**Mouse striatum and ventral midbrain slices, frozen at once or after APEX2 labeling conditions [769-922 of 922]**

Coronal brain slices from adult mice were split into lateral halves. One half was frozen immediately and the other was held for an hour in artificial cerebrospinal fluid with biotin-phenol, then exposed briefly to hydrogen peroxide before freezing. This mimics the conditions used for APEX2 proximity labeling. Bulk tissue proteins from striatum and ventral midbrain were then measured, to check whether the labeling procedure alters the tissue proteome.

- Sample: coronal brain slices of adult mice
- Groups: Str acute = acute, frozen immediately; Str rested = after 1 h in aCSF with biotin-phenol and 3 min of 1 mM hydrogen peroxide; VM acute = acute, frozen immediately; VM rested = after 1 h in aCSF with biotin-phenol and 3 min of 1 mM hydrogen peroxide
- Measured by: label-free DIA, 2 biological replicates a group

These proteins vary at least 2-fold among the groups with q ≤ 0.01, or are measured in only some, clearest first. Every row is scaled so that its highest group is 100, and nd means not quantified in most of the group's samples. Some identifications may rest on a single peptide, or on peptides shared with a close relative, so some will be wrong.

| gene | protein | Str acute | Str rested | VM acute | VM rested |
| --- | --- | --- | --- | --- | --- |
| Rnf114 | E3 ubiquitin-protein ligase RNF114 | 44 | 45 | 92 | 100 |
| Mtrex | Exosome RNA helicase MTR4 | 100 | 83 | 64 | 43 |
| Pon3 | Serum paraoxonase/lactonase 3 | 52 | 49 | 100 | 97 |
| Slc44a1 | Choline transporter-like protein 1 | 45 | 57 | 86 | 100 |
| Mark4 | MAP/microtubule affinity-regulating kinase 4 | 95 | 100 | 42 | 67 |
| Edil3 | EGF-like repeat and discoidin I-like domain-containing protein 3 | 42 | 54 | 95 | 100 |
| Rrp1 | Ribosomal RNA processing protein 1 homolog A | 100 | 76 | 75 | 45 |
| Sat2 | Thialysine N-epsilon-acetyltransferase | 38 | 42 | 100 | 78 |
| Cdc37l1 | Hsp90 co-chaperone Cdc37-like 1 | 58 | 38 | 100 | 73 |
| Tspan15 | Tetraspanin-15 | 43 | 46 | 73 | 100 |
| Thoc2 | THO complex subunit 2 | 100 | 99 | 48 | 58 |
| Smarcd1 | SWI/SNF-related matrix-associated actin-dependent regulator of chromatin subfamily D member 1 | 100 | 85 | 44 | 46 |
| Glyctk | Glycerate kinase | 100 | 92 | 47 | 48 |
| Micall1 | MICAL-like protein 1 | 46 | 48 | 100 | 90 |
| Itih5 | Inter-alpha-trypsin inhibitor heavy chain H5 | 48 | 44 | 100 | 98 |
| Smchd1 | Structural maintenance of chromosomes flexible hinge domain-containing protein 1 | 100 | 90 | 52 | 49 |
| Rpl35 | Large ribosomal subunit protein uL29 | 99 | 100 | 44 | 52 |
| Nudt4 | Diphosphoinositol polyphosphate phosphohydrolase 2 | 47 | 51 | 96 | 100 |
| Ddx50 | ATP-dependent RNA helicase DDX50 | 100 | 99 | 48 | 59 |
| Srr | Serine racemase | 100 | 94 | 45 | 51 |
| Pgbd5 | PiggyBac transposable element-derived protein 5 | 99 | 100 | 50 | 52 |
| C2cd2l | Phospholipid transfer protein C2CD2L | 100 | 92 | 55 | 48 |
| Nudt17 | m7GpppN-mRNA hydrolase NUDT17 | 47 | 47 | 88 | 100 |
| Atp1b3 | Sodium/potassium-transporting ATPase subunit beta-3 | 47 | 56 | 91 | 100 |
| Haghl | Hydroxyacylglutathione hydrolase-like protein | 51 | 49 | 93 | 100 |
| Septin3 | Neuronal-specific septin-3 | 75 | 100 | 41 | 71 |
| Galm | Galactose mutarotase | 40 | 40 | 100 | 75 |
| Shb | SH2 domain-containing adapter protein B | 100 | 76 | 69 | 44 |
| Sbno1 | Protein strawberry notch homolog 1 | 100 | 93 | 50 | 41 |
| Prom1 | Prominin-1 | 48 | 57 | 92 | 100 |
| Rbbp7 | Histone-binding protein RBBP7 | 100 | 81 | 52 | 44 |
| Tbc1d4 | TBC1 domain family member 4 | 46 | 43 | 100 | 92 |
| Ctif | CBP80/20-dependent translation initiation factor | 50 | 43 | 100 | 82 |
| Ydjc | Carbohydrate deacetylase | 95 | 100 | 43 | 44 |
| Acox3 | Peroxisomal acyl-coenzyme A oxidase 3 | 54 | 49 | 88 | 100 |
| Ube3b | Ubiquitin-protein ligase E3B | 100 | 98 | 50 | 74 |
| Gng5 | Guanine nucleotide-binding protein G(I)/G(S)/G(O) subunit gamma-5 | 42 | 62 | 57 | 100 |
| Ncoa5 | Nuclear receptor coactivator 5 | 84 | 100 | 40 | 41 |
| Mlc1 | Membrane protein MLC1 | 54 | 47 | 100 | 85 |
| Aldob | Fructose-bisphosphate aldolase B | 49 | 58 | 100 | 100 |
| Arpp21 | cAMP-regulated phosphoprotein 21 | 100 | 79 | 42 | 44 |
| Tango2 | Transport and Golgi organization 2 homolog | 48 | 46 | 100 | 93 |
| Magee1 | Melanoma-associated antigen E1 | 55 | 50 | 100 | 79 |
| Gba1 | Lysosomal acid glucosylceramidase | 44 | 61 | 92 | 100 |
| Supt6h | Transcription elongation factor SPT6 | 100 | 73 | 46 | 46 |
| Rrp12 | RRP12-like protein | 100 | 98 | 50 | 48 |
| Ears2 | Nondiscriminating glutamyl-tRNA synthetase EARS2, mitochondrial | 93 | 100 | 50 | 61 |
| Kcnn3 | Small conductance calcium-activated potassium channel protein 3 | 100 | 98 | 54 | 49 |
| Tenm4 | Teneurin-4 | 86 | 100 | 48 | 59 |
| Shh | Sonic hedgehog protein | 38 | 54 | 97 | 100 |
| Sae1 | SUMO-activating enzyme subunit 1 | 100 | 70 | 66 | 48 |
| Senp7 | Sentrin-specific protease 7 | 100 | 86 | 48 | 49 |
| Serpinb1b | Leukocyte elastase inhibitor B | 59 | 48 | 86 | 100 |
| Khsrp | Far upstream element-binding protein 2 | 100 | 71 | 60 | 49 |
| Grk6 | G protein-coupled receptor kinase 6 | 98 | 100 | 49 | 65 |
| Spry2 | Protein sprouty homolog 2 | 85 | 65 | 100 | 46 |
| Btbd8 | BTB/POZ domain-containing protein 8 | 100 | 87 | 64 | 49 |
| Ier3ip1 | Immediate early response 3-interacting protein 1 | 94 | 100 | 49 | 57 |
| Abhd3 | Phospholipase ABHD3 | 48 | 56 | 90 | 100 |
| Nova1 | RNA-binding protein Nova-1 | 61 | 47 | 100 | 84 |
| Ylpm1 | YLP motif-containing protein 1 | 100 | 76 | 57 | 45 |
| Rftn1 | Raftlin | 61 | 46 | 100 | 84 |
| Pelp1 | Proline-, glutamic acid- and leucine-rich protein 1 | 93 | 100 | 52 | 48 |
| Atp1a3 | Sodium/potassium-transporting ATPase subunit alpha-3 | 44 | 79 | 78 | 100 |
| Letmd1 | LETM1 domain-containing protein 1 | 88 | 100 | 50 | 48 |
| Ccdc91 | Coiled-coil domain-containing protein 91 | 50 | 47 | 100 | 97 |
| Rbm15 | RNA-binding protein 15 | 100 | 89 | 42 | 49 |
| Nup133 | Nuclear pore complex protein Nup133 | 82 | 100 | 44 | 70 |
| Hmgcs1 | Hydroxymethylglutaryl-CoA synthase, cytoplasmic | 51 | 48 | 100 | 99 |
| Strip1 | Striatin-interacting protein 1 | 100 | 85 | 49 | 67 |
| Ajap1 | Adherens junction-associated protein 1 | 100 | 80 | 56 | 50 |
| Hmgb3 | High mobility group protein B3 | 100 | 74 | 62 | 49 |
| Cs | Citrate synthase, mitochondrial | 78 | 100 | 49 | 77 |
| TCAIM | T-cell activation inhibitor, mitochondrial | 70 | 100 | 45 | 54 |
| Hivep2 | Transcription factor HIVEP2 | 100 | 61 | 40 | 57 |
| Gfra1 | GDNF family receptor alpha-1 | 41 | 50 | 100 | 79 |
| Dnlz | DNL-type zinc finger protein | 94 | 100 | 49 | 54 |
| Ythdf1 | YTH domain-containing family protein 1 | 100 | 53 | 100 | 50 |
| Hopx | Homeodomain-only protein | 46 | 49 | 100 | 83 |
| Tubal3 | Tubulin alpha chain-like 3 | 42 | 63 | 100 | 51 |
| P2rx7 | P2X purinoceptor 7 | 48 | 53 | 77 | 100 |
| Otud7b | OTU domain-containing protein 7B | 48 | 52 | 87 | 100 |
| Fus | RNA-binding protein FUS | 100 | 73 | 59 | 49 |
| Nts | Neurotensin/neuromedin N | 59 | 48 | 100 | 70 |
| Anp32a | Acidic leucine-rich nuclear phosphoprotein 32 family member A | 100 | 78 | 47 | 48 |
| Arl2bp | ADP-ribosylation factor-like protein 2-binding protein | 42 | 46 | 100 | 78 |
| Cx3cl1 | Fractalkine | 100 | 78 | 50 | 46 |
| Paqr4 | Progestin and adipoQ receptor family member 4 | 48 | 51 | 89 | 100 |
| Tceal3 | Transcription elongation factor A protein-like 3 | 93 | 100 | 46 | 58 |
| Fip1l1 | Pre-mRNA 3'-end-processing factor FIP1 | 100 | 76 | 70 | 48 |
| Chl1 | Neural cell adhesion molecule L1-like protein | 80 | 49 | 100 | 66 |
| Nacc2 | Nucleus accumbens-associated protein 2 | 65 | 45 | 100 | 88 |
| Cbln1 | Cerebellin-1 | 47 | 50 | 100 | 89 |
| Magt1 | Dolichyl-diphosphooligosaccharide--protein glycosyltransferase subunit MAGT1 | 48 | 49 | 83 | 100 |
| Angel2 | Protein angel homolog 2 | 87 | 100 | 55 | 49 |
| Ubash3b | Ubiquitin-associated and SH3 domain-containing protein B | 50 | 55 | 100 | 90 |
| Diaph1 | Protein diaphanous homolog 1 | 82 | 100 | 49 | 77 |
| Rap1a | Ras-related protein Rap-1A | 45 | 54 | 83 | 100 |
| Gatm | Glycine amidinotransferase, mitochondrial | 50 | 64 | 91 | 100 |
| Hepacam | Hepatic and glial cell adhesion molecule | 50 | 57 | 92 | 100 |
| Septin5 | Septin-5 | 93 | 100 | 49 | 59 |
| H1-3 | Histone H1.3 | 78 | 100 | 45 | 55 |
| Amigo1 | Amphoterin-induced protein 1 | 100 | 96 | 49 | 52 |
| Mboat2 | Membrane-bound glycerophospholipid O-acyltransferase 2 | 48 | 57 | 98 | 100 |
| Ankrd49 | Ankyrin repeat domain-containing protein 49 | 100 | 92 | 50 | 51 |
| St8sia3 | Alpha-N-acetylneuraminate alpha-2,8-sialyltransferase ST8SIA3 | 95 | 100 | 56 | 45 |
| Lama1 | Laminin subunit alpha-1 | 51 | 47 | 94 | 100 |
| Crh | Corticoliberin | 48 | 80 | 100 | 88 |
| D3Ertd751e | UPF0462 protein C4orf33 homolog | 46 | 59 | 100 | 92 |
| Rgma | Repulsive guidance molecule A | 52 | 49 | 100 | 77 |
| Ednrb | Endothelin receptor type B | 44 | 64 | 100 | 89 |
| Gabrg2 | Gamma-aminobutyric acid receptor subunit gamma-2 | 45 | 57 | 75 | 100 |
| Smpdl3b | Acid sphingomyelinase-like phosphodiesterase 3b | 91 | 100 | 49 | 66 |
| Ddx20 | Probable ATP-dependent RNA helicase DDX20 | 100 | 75 | 62 | 46 |
| Dmtn | Dematin | 100 | 74 | 73 | 49 |
| Sugct | Succinyl-CoA:glutarate CoA-transferase | 46 | 46 | 52 | 100 |
| Serpini1 | Neuroserpin | 63 | 48 | 100 | 87 |
| Gfra2 | GDNF family receptor alpha-2 | 100 | 79 | 57 | 46 |
| Lmtk3 | Serine/threonine-protein kinase LMTK3 | 100 | 82 | 57 | 48 |
| Rasgrp2 | RAS guanyl-releasing protein 2 | 100 | 92 | 49 | 59 |
| Cnot11 | CCR4-NOT transcription complex subunit 11 | 91 | 100 | 44 | 83 |
| Rpl18 | Large ribosomal subunit protein eL18 | 100 | 98 | 59 | 47 |
| Doc2a | Double C2-like domain-containing protein alpha | 88 | 100 | 52 | 49 |
| Serinc1 | Serine incorporator 1 | 46 | 73 | 55 | 100 |
| Lclat1 | Lysocardiolipin acyltransferase 1 | 83 | 100 | 49 | 58 |
| Zc3hc1 | Zinc finger C3HC-type protein 1 | 100 | 87 | 68 | 49 |
| Hbb-b2 | Hemoglobin subunit beta-2 | 100 | 89 | 44 | 52 |
| Cyp46a1 | Cholesterol 24-hydroxylase | 100 | 84 | 46 | 54 |
| Xrn1 | 5'-3' exoribonuclease 1 | 100 | 78 | 50 | 54 |
| Sms | Spermine synthase | 47 | 48 | 45 | 100 |
| Lipt2 | Octanoyl-[acyl-carrier-protein]:protein N-octanoyltransferase LIPT2, mitochondrial | 83 | 100 | 49 | 51 |
| Sez6l | Seizure 6-like protein | 77 | 47 | 100 | 87 |
| Mbd3 | Methyl-CpG-binding domain protein 3 | 100 | 90 | 49 | 57 |
| Wbp11 | WW domain-binding protein 11 | 100 | 66 | 52 | 47 |
| Kcnq3 | Potassium voltage-gated channel subfamily KQT member 3 | 99 | 100 | 48 | 57 |
| Npm1 | Nucleophosmin | 93 | 100 | 48 | 60 |
| Pygm | Glycogen phosphorylase, muscle form | 50 | 50 | 100 | 98 |
| Poglut3 | Protein O-glucosyltransferase 3 | 51 | 50 | 80 | 100 |
| Akt2 | RAC-beta serine/threonine-protein kinase | 100 | 89 | 49 | 95 |
| Syt6 | Synaptotagmin-6 | 50 | 59 | 100 | 81 |
| Cwc15 | Spliceosome-associated protein CWC15 homolog | 100 | 67 | 68 | 48 |
| Rpl6 | Large ribosomal subunit protein eL6 | 100 | 92 | 59 | 49 |
| Hba | Hemoglobin subunit alpha | 100 | 100 | 47 | 55 |
| Ddx42 | ATP-dependent RNA helicase DDX42 | 100 | 68 | 56 | 46 |
| Ano3 | Anoctamin-3 | 74 | 100 | 47 | 73 |
| Calb1 | Calbindin | 100 | 91 | 49 | 53 |
| Nckap1l | Nck-associated protein 1-like | 100 | 92 | 49 | 71 |
| Hbb-b1 | Hemoglobin subunit beta-1 | 100 | 95 | 47 | 54 |
| Akr1b8 | Aldose reductase-related protein 2 | 48 | 63 | 100 | 100 |
| Ngb | Neuroglobin | 49 | 68 | 85 | 100 |
| Atrx | Transcriptional regulator ATRX | 100 | 87 | 53 | 49 |
| Ppp1r2 | Protein phosphatase inhibitor 2 | 100 | 74 | 72 | 49 |
| Hnrnpm | Heterogeneous nuclear ribonucleoprotein M | 100 | 77 | 53 | 49 |
| Rab35 | Ras-related protein Rab-35 | 73 | 100 | 49 | 86 |